# Proteome of BRAF-inhibitor-adapted human K029A melanoma cells overexpressing RAB6B and RAB27A or LacZ after pitavastatin for 5 or 24 hours (rows 1–135 of 271)

K029A is a human melanoma cell line. These cells had been adapted to long-term growth in the BRAF inhibitor PLX4032, an adaptation in which RAB6B and RAB27A become low. The cells were transduced to express either LacZ as a control or both RAB6B and RAB27A, then treated with vehicle or with pitavastatin for 5 or 24 h. Statins block HMG-CoA reductase and thereby the geranylgeranylation that RAB GTPases need to associate with membranes.

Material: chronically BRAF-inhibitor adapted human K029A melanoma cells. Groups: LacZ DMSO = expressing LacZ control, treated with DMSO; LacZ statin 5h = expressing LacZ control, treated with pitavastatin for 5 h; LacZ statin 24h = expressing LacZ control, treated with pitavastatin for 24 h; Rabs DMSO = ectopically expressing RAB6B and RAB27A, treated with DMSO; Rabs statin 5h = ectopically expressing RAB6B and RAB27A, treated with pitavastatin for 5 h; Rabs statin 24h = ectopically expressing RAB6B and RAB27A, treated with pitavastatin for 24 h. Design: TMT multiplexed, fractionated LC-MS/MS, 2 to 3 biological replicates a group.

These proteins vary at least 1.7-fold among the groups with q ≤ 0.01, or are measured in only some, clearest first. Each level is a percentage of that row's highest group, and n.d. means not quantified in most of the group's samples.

Ras-related protein Rab-6B (RAB6B) [Q9NRW1]: LacZ DMSO = 5, LacZ statin 5h = 5, LacZ statin 24h = 5, Rabs DMSO = 100, Rabs statin 5h = 89, Rabs statin 24h = 77; Ras-related protein Rab-27A (RAB27A) [P51159]: LacZ DMSO = 3, LacZ statin 5h = 3, LacZ statin 24h = 4, Rabs DMSO = 100, Rabs statin 5h = 94, Rabs statin 24h = 93; Neural cell adhesion molecule 1 (NCAM1) [A0A087WV75]: LacZ DMSO = 7, LacZ statin 5h = 6, LacZ statin 24h = 8, Rabs DMSO = 100, Rabs statin 5h = 98, Rabs statin 24h = 93; 3-hydroxy-3-methylglutaryl-coenzyme A reductase (HMGCR) [P04035]: LacZ DMSO = 13, LacZ statin 5h = 43, LacZ statin 24h = 54, Rabs DMSO = 64, Rabs statin 5h = 97, Rabs statin 24h = 100; Transforming growth factor-beta-induced protein ig-h3 (TGFBI) [Q15582]: LacZ DMSO = 17, LacZ statin 5h = 17, LacZ statin 24h = 22, Rabs DMSO = 100, Rabs statin 5h = 88, Rabs statin 24h = 86; Collagen alpha-3(VI) chain (COL6A3) [P12111]: LacZ DMSO = 100, LacZ statin 5h = 16, LacZ statin 24h = 96, Rabs DMSO = 33, Rabs statin 5h = 35, Rabs statin 24h = 35; Cathepsin B (CTSB) [P07858]: LacZ DMSO = 24, LacZ statin 5h = 26, LacZ statin 24h = 22, Rabs DMSO = 100, Rabs statin 5h = 92, Rabs statin 24h = 89; Inhibin beta A chain (INHBA) [P08476]: LacZ DMSO = 37, LacZ statin 5h = 42, LacZ statin 24h = 100, Rabs DMSO = 26, Rabs statin 5h = 26, Rabs statin 24h = 23; Protein S100-A4 (S100A4) [P26447]: LacZ DMSO = 19, LacZ statin 5h = 17, LacZ statin 24h = 23, Rabs DMSO = 89, Rabs statin 5h = 100, Rabs statin 24h = 86; CCN family member 1 (CCN1) [O00622]: LacZ DMSO = 100, LacZ statin 5h = 57, LacZ statin 24h = 27, Rabs DMSO = 54, Rabs statin 5h = 40, Rabs statin 24h = 42; Synaptotagmin-like protein 5 (SYTL5) [Q8TDW5]: LacZ DMSO = 21, LacZ statin 5h = 28, LacZ statin 24h = 30, Rabs DMSO = 84, Rabs statin 5h = 95, Rabs statin 24h = 100; Alkaline phosphatase, placental type (ALPP) [P05187]: LacZ DMSO = 24, LacZ statin 5h = 24, LacZ statin 24h = 23, Rabs DMSO = 82, Rabs statin 5h = 100, Rabs statin 24h = 95.
Follistatin (FST) [P19883]: LacZ DMSO = 62, LacZ statin 5h = 60, LacZ statin 24h = 100, Rabs DMSO = 30, Rabs statin 5h = 31, Rabs statin 24h = 29; Aldo-keto reductase family 1 member C3 (AKR1C3) [P42330]: LacZ DMSO = 29, LacZ statin 5h = 35, LacZ statin 24h = 47, Rabs DMSO = 100, Rabs statin 5h = 91, Rabs statin 24h = 99; Ly6/PLAUR domain-containing protein 3 (LYPD3) [O95274]: LacZ DMSO = 15, LacZ statin 5h = 18, LacZ statin 24h = 100, Rabs DMSO = 37, Rabs statin 5h = 40, Rabs statin 24h = 36; Tumor necrosis factor receptor superfamily member 16 (NGFR) [P08138]: LacZ DMSO = 100, LacZ statin 5h = 83, LacZ statin 24h = 67, Rabs DMSO = 21, Rabs statin 5h = 27, Rabs statin 24h = 24; Unconventional myosin-Ig (MYO1G) [B0I1T2]: LacZ DMSO = 39, LacZ statin 5h = 39, LacZ statin 24h = 67, Rabs DMSO = 100, Rabs statin 5h = 94, Rabs statin 24h = 96; Aldo-keto reductase family 1 member C1 (AKR1C1) [Q04828]: LacZ DMSO = 30, LacZ statin 5h = 31, LacZ statin 24h = 55, Rabs DMSO = 100, Rabs statin 5h = 95, Rabs statin 24h = 96; Squalene monooxygenase (SQLE) [Q14534]: LacZ DMSO = 35, LacZ statin 5h = 36, LacZ statin 24h = 36, Rabs DMSO = 100, Rabs statin 5h = 97, Rabs statin 24h = 96; Integrin alpha-1 (ITGA1) [P56199]: LacZ DMSO = 41, LacZ statin 5h = 46, LacZ statin 24h = 50, Rabs DMSO = 98, Rabs statin 5h = 100, Rabs statin 24h = 100; Ras-related protein Rab-20 (RAB20) [Q9NX57]: LacZ DMSO = 100, LacZ statin 5h = 68, LacZ statin 24h = 25, Rabs DMSO = 72, Rabs statin 5h = 64, Rabs statin 24h = 33; Hydroxymethylglutaryl-CoA synthase, cytoplasmic (HMGCS1) [Q01581]: LacZ DMSO = 40, LacZ statin 5h = 41, LacZ statin 24h = 32, Rabs DMSO = 100, Rabs statin 5h = 94, Rabs statin 24h = 81; Tenascin (TNC) [P24821]: LacZ DMSO = 41, LacZ statin 5h = 39, LacZ statin 24h = 90, Rabs DMSO = 100, Rabs statin 5h = 96, Rabs statin 24h = 91; Atypical kinase COQ8A, mitochondrial (COQ8A) [Q8NI60]: LacZ DMSO = 42, LacZ statin 5h = 45, LacZ statin 24h = 31, Rabs DMSO = 100, Rabs statin 5h = 92, Rabs statin 24h = 61.
Rho-related GTP-binding protein RhoB (RHOB) [P62745]: LacZ DMSO = 20, LacZ statin 5h = 23, LacZ statin 24h = 100, Rabs DMSO = 25, Rabs statin 5h = 22, Rabs statin 24h = 29; Metalloproteinase inhibitor 3 (TIMP3) [P35625]: LacZ DMSO = 76, LacZ statin 5h = 66, LacZ statin 24h = 100, Rabs DMSO = 41, Rabs statin 5h = 37, Rabs statin 24h = 36; Calretinin (CALB2) [P22676]: LacZ DMSO = 83, LacZ statin 5h = 73, LacZ statin 24h = 100, Rabs DMSO = 28, Rabs statin 5h = 28, Rabs statin 24h = 26; Vascular endothelial growth factor receptor 1 (FLT1) [P17948]: LacZ DMSO = 34, LacZ statin 5h = 40, LacZ statin 24h = 59, Rabs DMSO = 100, Rabs statin 5h = 87, Rabs statin 24h = 95; Tissue-type plasminogen activator (PLAT) [P00750]: LacZ DMSO = 35, LacZ statin 5h = 32, LacZ statin 24h = 100, Rabs DMSO = 44, Rabs statin 5h = 54, Rabs statin 24h = 55; Fibrillin-1 (FBN1) [P35555]: LacZ DMSO = 100, LacZ statin 5h = 26, LacZ statin 24h = 100, Rabs DMSO = 42, Rabs statin 5h = 45, Rabs statin 24h = 46; Guanine nucleotide-binding protein G(I)/G(S)/G(O) subunit gamma-4 (GNG4) [P50150]: LacZ DMSO = 26, LacZ statin 5h = 26, LacZ statin 24h = 47, Rabs DMSO = 94, Rabs statin 5h = 100, Rabs statin 24h = 94; Collagen alpha-1(XII) chain (COL12A1) [Q99715]: LacZ DMSO = 100, LacZ statin 5h = 92, LacZ statin 24h = 100, Rabs DMSO = 47, Rabs statin 5h = 47, Rabs statin 24h = 44; High mobility group nucleosome-binding domain-containing protein 5 (HMGN5) [P82970]: LacZ DMSO = 37, LacZ statin 5h = 32, LacZ statin 24h = 33, Rabs DMSO = 100, Rabs statin 5h = 90, Rabs statin 24h = 84; Guanylate-binding protein 2 (GBP2) [P32456]: LacZ DMSO = 46, LacZ statin 5h = 47, LacZ statin 24h = 53, Rabs DMSO = 100, Rabs statin 5h = 96, Rabs statin 24h = 96; Collagen alpha-1(VI) chain (COL6A1) [P12109]: LacZ DMSO = 42, LacZ statin 5h = 46, LacZ statin 24h = 100, Rabs DMSO = 92, Rabs statin 5h = 92, Rabs statin 24h = 89; Anoctamin-1 (ANO1) [Q5XXA6]: LacZ DMSO = 72, LacZ statin 5h = 71, LacZ statin 24h = 100, Rabs DMSO = 41, Rabs statin 5h = 42, Rabs statin 24h = 42.
Transcription factor Jun (JUN) [P05412]: LacZ DMSO = 30, LacZ statin 5h = 27, LacZ statin 24h = 100, Rabs DMSO = 26, Rabs statin 5h = 29, Rabs statin 24h = 31; Ephrin type-A receptor 3 (EPHA3) [P29320]: LacZ DMSO = 41, LacZ statin 5h = 46, LacZ statin 24h = 52, Rabs DMSO = 100, Rabs statin 5h = 96, Rabs statin 24h = 97; Synaptotagmin-like protein 4 (SYTL4) [Q96C24]: LacZ DMSO = 37, LacZ statin 5h = 41, LacZ statin 24h = 52, Rabs DMSO = 82, Rabs statin 5h = 89, Rabs statin 24h = 100; Calsyntenin-1 (CLSTN1) [O94985]: LacZ DMSO = 45, LacZ statin 5h = 49, LacZ statin 24h = 100, Rabs DMSO = 45, Rabs statin 5h = 47, Rabs statin 24h = 46; Notchless protein homolog 1 (NLE1) [Q9NVX2]: LacZ DMSO = 30, LacZ statin 5h = 35, LacZ statin 24h = 26, Rabs DMSO = 27, Rabs statin 5h = 64, Rabs statin 24h = 100; Sedoheptulokinase (SHPK) [Q9UHJ6]: LacZ DMSO = 100, LacZ statin 5h = 92, LacZ statin 24h = 94, Rabs DMSO = 43, Rabs statin 5h = 45, Rabs statin 24h = 44; Cell migration-inducing and hyaluronan-binding protein (CEMIP) [Q8WUJ3]: LacZ DMSO = 51, LacZ statin 5h = 65, LacZ statin 24h = 100, Rabs DMSO = 41, Rabs statin 5h = 42, Rabs statin 24h = 47; Fructose-bisphosphate aldolase C (ALDOC) [P09972]: LacZ DMSO = 47, LacZ statin 5h = 47, LacZ statin 24h = 51, Rabs DMSO = 100, Rabs statin 5h = 93, Rabs statin 24h = 93; Inositol polyphosphate 5-phosphatase K (INPP5K) [Q9BT40]: LacZ DMSO = 79, LacZ statin 5h = 83, LacZ statin 24h = 100, Rabs DMSO = 47, Rabs statin 5h = 46, Rabs statin 24h = 46; Teneurin-2 (TENM2) [Q9NT68]: LacZ DMSO = 42, LacZ statin 5h = 42, LacZ statin 24h = 45, Rabs DMSO = 100, Rabs statin 5h = 99, Rabs statin 24h = 96; Prolyl endopeptidase (PREP) [P48147]: LacZ DMSO = 92, LacZ statin 5h = 91, LacZ statin 24h = 100, Rabs DMSO = 48, Rabs statin 5h = 47, Rabs statin 24h = 47; Heterochromatin protein 1-binding protein 3 (HP1BP3) [Q5SSJ5]: LacZ DMSO = 44, LacZ statin 5h = 38, LacZ statin 24h = 41, Rabs DMSO = 74, Rabs statin 5h = 83, Rabs statin 24h = 100.
cGMP-dependent 3',5'-cyclic phosphodiesterase (PDE2A) [O00408]: LacZ DMSO = 68, LacZ statin 5h = 59, LacZ statin 24h = 100, Rabs DMSO = 33, Rabs statin 5h = 39, Rabs statin 24h = 37; Zinc finger CCCH-type antiviral protein 1 (ZC3HAV1) [C9J6P4]: LacZ DMSO = 46, LacZ statin 5h = 51, LacZ statin 24h = 100, Rabs DMSO = 39, Rabs statin 5h = 43, Rabs statin 24h = 47; Beta-galactoside alpha-2,6-sialyltransferase 1 (ST6GAL1) [P15907]: LacZ DMSO = 57, LacZ statin 5h = 56, LacZ statin 24h = 100, Rabs DMSO = 45, Rabs statin 5h = 46, Rabs statin 24h = 37; Denticleless protein homolog (DTL) [Q9NZJ0]: LacZ DMSO = 90, LacZ statin 5h = 82, LacZ statin 24h = 47, Rabs DMSO = 93, Rabs statin 5h = 98, Rabs statin 24h = 100; 2-methoxy-6-polyprenyl-1,4-benzoquinol methylase, mitochondrial (COQ5) [Q5HYK3]: LacZ DMSO = 63, LacZ statin 5h = 53, LacZ statin 24h = 44, Rabs DMSO = 100, Rabs statin 5h = 86, Rabs statin 24h = 70; Sulfate transporter (SLC26A2) [P50443]: LacZ DMSO = 45, LacZ statin 5h = 49, LacZ statin 24h = 68, Rabs DMSO = 96, Rabs statin 5h = 100, Rabs statin 24h = 87; Microtubule-associated protein 1B (MAP1B) [P46821]: LacZ DMSO = 42, LacZ statin 5h = 42, LacZ statin 24h = 54, Rabs DMSO = 87, Rabs statin 5h = 96, Rabs statin 24h = 100; Alpha-1-antichymotrypsin (SERPINA3) [P01011]: LacZ DMSO = 53, LacZ statin 5h = 66, LacZ statin 24h = 100, Rabs DMSO = 50, Rabs statin 5h = 50, Rabs statin 24h = 48; Heat shock 70 kDa protein 12A (HSPA12A) [A0A1B0GTF3]: LacZ DMSO = 38, LacZ statin 5h = 45, LacZ statin 24h = 46, Rabs DMSO = 89, Rabs statin 5h = 88, Rabs statin 24h = 100; Nidogen-1 (NID1) [P14543]: LacZ DMSO = 44, LacZ statin 5h = 56, LacZ statin 24h = 72, Rabs DMSO = 100, Rabs statin 5h = 96, Rabs statin 24h = 91; Transcription factor AP-4 (TFAP4) [Q01664]: LacZ DMSO = 100, LacZ statin 5h = 88, LacZ statin 24h = 46, Rabs DMSO = 76, Rabs statin 5h = 80, Rabs statin 24h = 74; Protein SSX2 (SSX2) [Q16385]: LacZ DMSO = 100, LacZ statin 5h = 89, LacZ statin 24h = 80, Rabs DMSO = 46, Rabs statin 5h = 55, Rabs statin 24h = 52.
Kinesin-like protein KIF20A (KIF20A) [O95235]: LacZ DMSO = 76, LacZ statin 5h = 73, LacZ statin 24h = 50, Rabs DMSO = 87, Rabs statin 5h = 93, Rabs statin 24h = 100; Melanotransferrin (MELTF) [P08582]: LacZ DMSO = 48, LacZ statin 5h = 50, LacZ statin 24h = 67, Rabs DMSO = 98, Rabs statin 5h = 100, Rabs statin 24h = 98; Protein-glutamine gamma-glutamyltransferase 2 (TGM2) [P21980]: LacZ DMSO = 100, LacZ statin 5h = 98, LacZ statin 24h = 79, Rabs DMSO = 54, Rabs statin 5h = 54, Rabs statin 24h = 53; Plasma membrane calcium-transporting ATPase 4 (ATP2B4) [P23634]: LacZ DMSO = 48, LacZ statin 5h = 50, LacZ statin 24h = 84, Rabs DMSO = 100, Rabs statin 5h = 98, Rabs statin 24h = 92; Glia-derived nexin (SERPINE2) [P07093]: LacZ DMSO = 51, LacZ statin 5h = 54, LacZ statin 24h = 100, Rabs DMSO = 64, Rabs statin 5h = 65, Rabs statin 24h = 67; Squalene synthase (FDFT1) [P37268]: LacZ DMSO = 60, LacZ statin 5h = 52, LacZ statin 24h = 44, Rabs DMSO = 100, Rabs statin 5h = 85, Rabs statin 24h = 61; Integral membrane protein 2C (ITM2C) [Q9NQX7]: LacZ DMSO = 47, LacZ statin 5h = 53, LacZ statin 24h = 100, Rabs DMSO = 58, Rabs statin 5h = 56, Rabs statin 24h = 59; Protocadherin beta-8 (PCDHB8) [Q9UN66]: LacZ DMSO = 49, LacZ statin 5h = 50, LacZ statin 24h = 52, Rabs DMSO = 98, Rabs statin 5h = 100, Rabs statin 24h = 91; Sorbin and SH3 domain-containing protein 2 (SORBS2) [O94875]: LacZ DMSO = 44, LacZ statin 5h = 44, LacZ statin 24h = 50, Rabs DMSO = 92, Rabs statin 5h = 100, Rabs statin 24h = 94; Succinyl-CoA:3-ketoacid coenzyme A transferase 1, mitochondrial (OXCT1) [P55809]: LacZ DMSO = 54, LacZ statin 5h = 56, LacZ statin 24h = 56, Rabs DMSO = 100, Rabs statin 5h = 96, Rabs statin 24h = 97; Fibulin-1 (FBLN1) [P23142]: LacZ DMSO = 45, LacZ statin 5h = 82, LacZ statin 24h = 100, Rabs DMSO = 66, Rabs statin 5h = 76, Rabs statin 24h = 64; Protein AHNAK2 (AHNAK2) [Q8IVF2]: LacZ DMSO = 47, LacZ statin 5h = 42, LacZ statin 24h = 58, Rabs DMSO = 87, Rabs statin 5h = 100, Rabs statin 24h = 90.
Cystatin-C (CST3) [P01034]: LacZ DMSO = 41, LacZ statin 5h = 42, LacZ statin 24h = 100, Rabs DMSO = 62, Rabs statin 5h = 62, Rabs statin 24h = 66; Protein unc-13 homolog D (UNC13D) [Q70J99]: LacZ DMSO = 45, LacZ statin 5h = 50, LacZ statin 24h = 44, Rabs DMSO = 90, Rabs statin 5h = 100, Rabs statin 24h = 90; Oncostatin-M-specific receptor subunit beta (OSMR) [Q99650]: LacZ DMSO = 49, LacZ statin 5h = 48, LacZ statin 24h = 61, Rabs DMSO = 100, Rabs statin 5h = 97, Rabs statin 24h = 91; G-protein coupled receptor-associated protein LMBRD2 (LMBRD2) [Q68DH5]: LacZ DMSO = 46, LacZ statin 5h = 82, LacZ statin 24h = 100, Rabs DMSO = 78, Rabs statin 5h = 89, Rabs statin 24h = 70; Apolipoprotein E (APOE) [P02649]: LacZ DMSO = 56, LacZ statin 5h = 72, LacZ statin 24h = 100, Rabs DMSO = 36, Rabs statin 5h = 58, Rabs statin 24h = 44; Malate dehydrogenase, mitochondrial (MDH2) [P40926]: LacZ DMSO = 54, LacZ statin 5h = 52, LacZ statin 24h = 59, Rabs DMSO = 67, Rabs statin 5h = 71, Rabs statin 24h = 100; Cell division cycle protein 20 homolog (CDC20) [Q12834]: LacZ DMSO = 100, LacZ statin 5h = 93, LacZ statin 24h = 48, Rabs DMSO = 69, Rabs statin 5h = 74, Rabs statin 24h = 78; Chondroitin sulfate proteoglycan 4 (CSPG4) [Q6UVK1]: LacZ DMSO = 57, LacZ statin 5h = 62, LacZ statin 24h = 100, Rabs DMSO = 55, Rabs statin 5h = 53, Rabs statin 24h = 52; Clustered mitochondria protein homolog (CLUH) [O75153]: LacZ DMSO = 100, LacZ statin 5h = 100, LacZ statin 24h = 92, Rabs DMSO = 55, Rabs statin 5h = 56, Rabs statin 24h = 57; Zinc finger ZZ-type and EF-hand domain-containing protein 1 (ZZEF1) [O43149]: LacZ DMSO = 85, LacZ statin 5h = 86, LacZ statin 24h = 100, Rabs DMSO = 60, Rabs statin 5h = 56, Rabs statin 24h = 54; A disintegrin and metalloproteinase with thrombospondin motifs 4 (ADAMTS4) [O75173]: LacZ DMSO = 74, LacZ statin 5h = 79, LacZ statin 24h = 100, Rabs DMSO = 52, Rabs statin 5h = 50, Rabs statin 24h = 52; Ephrin type-A receptor 7 (EPHA7) [Q15375]: LacZ DMSO = 49, LacZ statin 5h = 55, LacZ statin 24h = 53, Rabs DMSO = 100, Rabs statin 5h = 91, Rabs statin 24h = 89.
GTPase HRas (HRAS) [P01112]: LacZ DMSO = 39, LacZ statin 5h = 38, LacZ statin 24h = 47, Rabs DMSO = 45, Rabs statin 5h = 95, Rabs statin 24h = 100; Cathepsin Z (CTSZ) [Q9UBR2]: LacZ DMSO = 50, LacZ statin 5h = 57, LacZ statin 24h = 54, Rabs DMSO = 97, Rabs statin 5h = 100, Rabs statin 24h = 86; Protein TMEPAI (PMEPA1) [Q969W9]: LacZ DMSO = 40, LacZ statin 5h = 57, LacZ statin 24h = 85, Rabs DMSO = 94, Rabs statin 5h = 100, Rabs statin 24h = 97; Macrophage-capping protein (CAPG) [P40121]: LacZ DMSO = 53, LacZ statin 5h = 58, LacZ statin 24h = 78, Rabs DMSO = 100, Rabs statin 5h = 93, Rabs statin 24h = 94; Homeobox protein DLX-2 (DLX2) [Q07687]: LacZ DMSO = 58, LacZ statin 5h = 50, LacZ statin 24h = 42, Rabs DMSO = 72, Rabs statin 5h = 94, Rabs statin 24h = 100; Variable charge X-linked protein 3B (VCX3B) [Q9H321]: LacZ DMSO = 40, LacZ statin 5h = 39, LacZ statin 24h = 43, Rabs DMSO = 96, Rabs statin 5h = 100, Rabs statin 24h = 90; Tumor necrosis factor receptor superfamily member 10A (TNFRSF10A) [O00220]: LacZ DMSO = 84, LacZ statin 5h = 82, LacZ statin 24h = 100, Rabs DMSO = 57, Rabs statin 5h = 55, Rabs statin 24h = 51; Ankycorbin (RAI14) [Q9P0K7]: LacZ DMSO = 67, LacZ statin 5h = 68, LacZ statin 24h = 55, Rabs DMSO = 100, Rabs statin 5h = 98, Rabs statin 24h = 99; SPARC (SPARC) [P09486]: LacZ DMSO = 35, LacZ statin 5h = 40, LacZ statin 24h = 100, Rabs DMSO = 53, Rabs statin 5h = 60, Rabs statin 24h = 53; Nuclear receptor subfamily 4 group A member 1 (NR4A1) [F5GXF0]: LacZ DMSO = 61, LacZ statin 5h = 78, LacZ statin 24h = 100, Rabs DMSO = 52, Rabs statin 5h = 56, Rabs statin 24h = 60; HLA class II histocompatibility antigen gamma chain (CD74) [P04233]: LacZ DMSO = 52, LacZ statin 5h = 50, LacZ statin 24h = 100, Rabs DMSO = 74, Rabs statin 5h = 71, Rabs statin 24h = 73; Kinesin-like protein KIF18A (KIF18A) [Q8NI77]: LacZ DMSO = 67, LacZ statin 5h = 60, LacZ statin 24h = 41, Rabs DMSO = 69, Rabs statin 5h = 82, Rabs statin 24h = 100.
Transient receptor potential cation channel subfamily V member 4 (TRPV4) [Q9HBA0]: LacZ DMSO = 51, LacZ statin 5h = 59, LacZ statin 24h = 100, Rabs DMSO = 47, Rabs statin 5h = 50, Rabs statin 24h = 54; A disintegrin and metalloproteinase with thrombospondin motifs 1 (ADAMTS1) [Q9UHI8]: LacZ DMSO = 66, LacZ statin 5h = 72, LacZ statin 24h = 100, Rabs DMSO = 53, Rabs statin 5h = 54, Rabs statin 24h = 53; DnaJ homolog subfamily C member 21 (DNAJC21) [Q5F1R6]: LacZ DMSO = 51, LacZ statin 5h = 48, LacZ statin 24h = 47, Rabs DMSO = 75, Rabs statin 5h = 85, Rabs statin 24h = 100; Syndecan-4 (SDC4) [P31431]: LacZ DMSO = 67, LacZ statin 5h = 60, LacZ statin 24h = 100, Rabs DMSO = 48, Rabs statin 5h = 50, Rabs statin 24h = 47; Mitotic interactor and substrate of PLK1 (MISP) [Q8IVT2]: LacZ DMSO = 90, LacZ statin 5h = 76, LacZ statin 24h = 56, Rabs DMSO = 100, Rabs statin 5h = 100, Rabs statin 24h = 95; Peripheral plasma membrane protein CASK (CASK) [O14936]: LacZ DMSO = 57, LacZ statin 5h = 57, LacZ statin 24h = 60, Rabs DMSO = 100, Rabs statin 5h = 99, Rabs statin 24h = 98; Synaptotagmin-like protein 2 (SYTL2) [A0A0U1RR07]: LacZ DMSO = 51, LacZ statin 5h = 49, LacZ statin 24h = 65, Rabs DMSO = 87, Rabs statin 5h = 90, Rabs statin 24h = 100; Serine protease 23 (PRSS23) [O95084]: LacZ DMSO = 74, LacZ statin 5h = 68, LacZ statin 24h = 100, Rabs DMSO = 55, Rabs statin 5h = 50, Rabs statin 24h = 54; Integrin beta-4 (ITGB4) [P16144]: LacZ DMSO = 54, LacZ statin 5h = 56, LacZ statin 24h = 91, Rabs DMSO = 100, Rabs statin 5h = 98, Rabs statin 24h = 90; Fibronectin (FN1) [P02751]: LacZ DMSO = 65, LacZ statin 5h = 54, LacZ statin 24h = 100, Rabs DMSO = 58, Rabs statin 5h = 58, Rabs statin 24h = 54; Anion exchange protein 2 (SLC4A2) [P04920]: LacZ DMSO = 71, LacZ statin 5h = 75, LacZ statin 24h = 100, Rabs DMSO = 53, Rabs statin 5h = 52, Rabs statin 24h = 54; Nipped-B-like protein (NIPBL) [Q6KC79]: LacZ DMSO = 55, LacZ statin 5h = 56, LacZ statin 24h = 55, Rabs DMSO = 92, Rabs statin 5h = 98, Rabs statin 24h = 100.
Protein ecdysoneless homolog (ECD) [O95905]: LacZ DMSO = 96, LacZ statin 5h = 100, LacZ statin 24h = 84, Rabs DMSO = 59, Rabs statin 5h = 57, Rabs statin 24h = 57; Epoxide hydrolase 1 (EPHX1) [P07099]: LacZ DMSO = 54, LacZ statin 5h = 49, LacZ statin 24h = 60, Rabs DMSO = 94, Rabs statin 5h = 100, Rabs statin 24h = 95; Protein SCO1 homolog, mitochondrial (SCO1) [O75880]: LacZ DMSO = 91, LacZ statin 5h = 95, LacZ statin 24h = 100, Rabs DMSO = 65, Rabs statin 5h = 54, Rabs statin 24h = 55; Mitochondrial potassium channel ATP-binding subunit (ABCB8) [Q9NUT2]: LacZ DMSO = 88, LacZ statin 5h = 90, LacZ statin 24h = 100, Rabs DMSO = 67, Rabs statin 5h = 61, Rabs statin 24h = 55; Target of EGR1 protein 1 (TOE1) [Q96GM8]: LacZ DMSO = 100, LacZ statin 5h = 97, LacZ statin 24h = 88, Rabs DMSO = 56, Rabs statin 5h = 60, Rabs statin 24h = 62; Major vault protein (MVP) [Q14764]: LacZ DMSO = 52, LacZ statin 5h = 54, LacZ statin 24h = 100, Rabs DMSO = 92, Rabs statin 5h = 90, Rabs statin 24h = 85; Mesoderm induction early response protein 2 (MIER2) [Q8N344]: LacZ DMSO = 35, LacZ statin 5h = 37, LacZ statin 24h = 100, Rabs DMSO = 40, Rabs statin 5h = 28, Rabs statin 24h = 30; Amyloid-beta precursor protein (APP) [P05067]: LacZ DMSO = 55, LacZ statin 5h = 54, LacZ statin 24h = 100, Rabs DMSO = 60, Rabs statin 5h = 59, Rabs statin 24h = 59; G2/mitotic-specific cyclin-B1 (CCNB1) [P14635]: LacZ DMSO = 86, LacZ statin 5h = 73, LacZ statin 24h = 46, Rabs DMSO = 78, Rabs statin 5h = 83, Rabs statin 24h = 100; Nucleosome assembly protein 1-like 1 (NAP1L1) [P55209]: LacZ DMSO = 57, LacZ statin 5h = 84, LacZ statin 24h = 100, Rabs DMSO = 50, Rabs statin 5h = 59, Rabs statin 24h = 60; GTP-binding protein Rit1 (RIT1) [Q92963]: LacZ DMSO = 43, LacZ statin 5h = 73, LacZ statin 24h = 100, Rabs DMSO = 53, Rabs statin 5h = 65, Rabs statin 24h = 82; Armadillo repeat-containing protein 10 (ARMC10) [Q8N2F6]: LacZ DMSO = 88, LacZ statin 5h = 89, LacZ statin 24h = 100, Rabs DMSO = 67, Rabs statin 5h = 62, Rabs statin 24h = 55.
SH3 domain-binding protein 4 (SH3BP4) [Q9P0V3]: LacZ DMSO = 100, LacZ statin 5h = 88, LacZ statin 24h = 54, Rabs DMSO = 87, Rabs statin 5h = 85, Rabs statin 24h = 76; Complement C3 (C3) [P01024]: LacZ DMSO = 50, LacZ statin 5h = 74, LacZ statin 24h = 100, Rabs DMSO = 73, Rabs statin 5h = 80, Rabs statin 24h = 72; Epithelial discoidin domain-containing receptor 1 (DDR1) [Q08345]: LacZ DMSO = 50, LacZ statin 5h = 58, LacZ statin 24h = 100, Rabs DMSO = 82, Rabs statin 5h = 73, Rabs statin 24h = 71; Protein yippee-like 5 (YPEL5) [P62699]: LacZ DMSO = 46, LacZ statin 5h = 48, LacZ statin 24h = 64, Rabs DMSO = 63, Rabs statin 5h = 90, Rabs statin 24h = 100; Receptor for retinol uptake STRA6 (STRA6) [Q9BX79]: LacZ DMSO = 53, LacZ statin 5h = 56, LacZ statin 24h = 100, Rabs DMSO = 90, Rabs statin 5h = 88, Rabs statin 24h = 84; EMILIN-1 (EMILIN1) [Q9Y6C2]: LacZ DMSO = 100, LacZ statin 5h = 44, LacZ statin 24h = 62, Rabs DMSO = 58, Rabs statin 5h = 41, Rabs statin 24h = 48; Calcyphosin (CAPS) [Q13938]: LacZ DMSO = 30, LacZ statin 5h = 30, LacZ statin 24h = 59, Rabs DMSO = 91, Rabs statin 5h = 100, Rabs statin 24h = 89; Receptor tyrosine-protein kinase erbB-3 (ERBB3) [P21860]: LacZ DMSO = 56, LacZ statin 5h = 60, LacZ statin 24h = 100, Rabs DMSO = 56, Rabs statin 5h = 55, Rabs statin 24h = 58; NAD(P) transhydrogenase, mitochondrial (NNT) [Q13423]: LacZ DMSO = 56, LacZ statin 5h = 58, LacZ statin 24h = 71, Rabs DMSO = 100, Rabs statin 5h = 92, Rabs statin 24h = 86; Semaphorin-3B (SEMA3B) [A0A0C4DGV8]: LacZ DMSO = 74, LacZ statin 5h = 71, LacZ statin 24h = 100, Rabs DMSO = 64, Rabs statin 5h = 56, Rabs statin 24h = 63; Centromere-associated protein E (CENPE) [Q02224]: LacZ DMSO = 58, LacZ statin 5h = 87, LacZ statin 24h = 100, Rabs DMSO = 51, Rabs statin 5h = 60, Rabs statin 24h = 65; Syndecan-2 (SDC2) [P34741]: LacZ DMSO = 42, LacZ statin 5h = 43, LacZ statin 24h = 84, Rabs DMSO = 84, Rabs statin 5h = 100, Rabs statin 24h = 85.
Integral membrane protein 2B (ITM2B) [Q9Y287]: LacZ DMSO = 55, LacZ statin 5h = 59, LacZ statin 24h = 100, Rabs DMSO = 77, Rabs statin 5h = 79, Rabs statin 24h = 78; Transmembrane protein 132A (TMEM132A) [Q24JP5]: LacZ DMSO = 47, LacZ statin 5h = 55, LacZ statin 24h = 85, Rabs DMSO = 97, Rabs statin 5h = 100, Rabs statin 24h = 96; Protein S100-A2 (S100A2) [P29034]: LacZ DMSO = 47, LacZ statin 5h = 41, LacZ statin 24h = 65, Rabs DMSO = 89, Rabs statin 5h = 100, Rabs statin 24h = 88.

RAB6B and RAB27A are far higher in the lines transduced with them, and HMGCR rises with pitavastatin in both lines, as expected from sterol-feedback induction; SQLE and HMGCS1 are also higher in the RAB-expressing cells even without statin. INHBA, FST, LYPD3, RHOB and TIMP3 peak only in LacZ cells after 24 h of statin and are not induced in RAB-expressing cells. The two lines are separately transduced populations, so baseline differences between them, such as in NCAM1, TGFBI or CTSB, may not all be caused by the RABs.